# Metabolites of Plasmodium falciparum 3D7-infected red blood cells after treatment with compound 25, its inactive precursor or atovaquone (HILIC, negative mode)

Magnet-purified trophozoite-stage P. falciparum 3D7-infected human red blood cells were incubated for 5 h with compound 25, a heterospirocyclic antimalarial. Other cultures received its inactive precursor PS027, atovaquone, or DMSO vehicle. Atovaquone blocks the parasite's mitochondrial electron transport chain. This indirectly halts dihydroorotate dehydrogenase, the step of de novo pyrimidine synthesis that converts dihydroorotate to orotate.

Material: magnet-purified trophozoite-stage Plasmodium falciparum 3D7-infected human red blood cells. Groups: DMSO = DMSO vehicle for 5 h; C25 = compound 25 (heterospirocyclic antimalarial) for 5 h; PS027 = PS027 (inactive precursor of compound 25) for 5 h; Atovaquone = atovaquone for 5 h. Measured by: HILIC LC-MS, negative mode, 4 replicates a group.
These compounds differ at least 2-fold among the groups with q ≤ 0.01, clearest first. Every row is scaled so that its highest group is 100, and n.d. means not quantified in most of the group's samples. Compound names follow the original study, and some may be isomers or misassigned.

Dihydroorotic acid: DMSO = 1, C25 = 13, PS027 = 1, Atovaquone = 100; Gluconolactone: DMSO = 10, C25 = 34, PS027 = 11, Atovaquone = 100; Orotic acid: DMSO = 11, C25 = 93, PS027 = 10, Atovaquone = 100; UMP: DMSO = 100, C25 = 80, PS027 = 83, Atovaquone = 40; Fumaric acid: DMSO = 43, C25 = 43, PS027 = 41, Atovaquone = 100; Malic acid: DMSO = 40, C25 = 36, PS027 = 37, Atovaquone = 100; 4-Acetamido-2-aminobutanoic acid: DMSO = 100, C25 = 47, PS027 = 70, Atovaquone = 63.

Dihydroorotic acid is strongly raised with atovaquone, as expected when dihydroorotate dehydrogenase stalls, and only modestly raised with compound 25. Orotic acid is high with both compound 25 and atovaquone but low with DMSO and PS027. UMP, fumaric acid and malic acid shift mainly with atovaquone, in line with its mitochondrial target.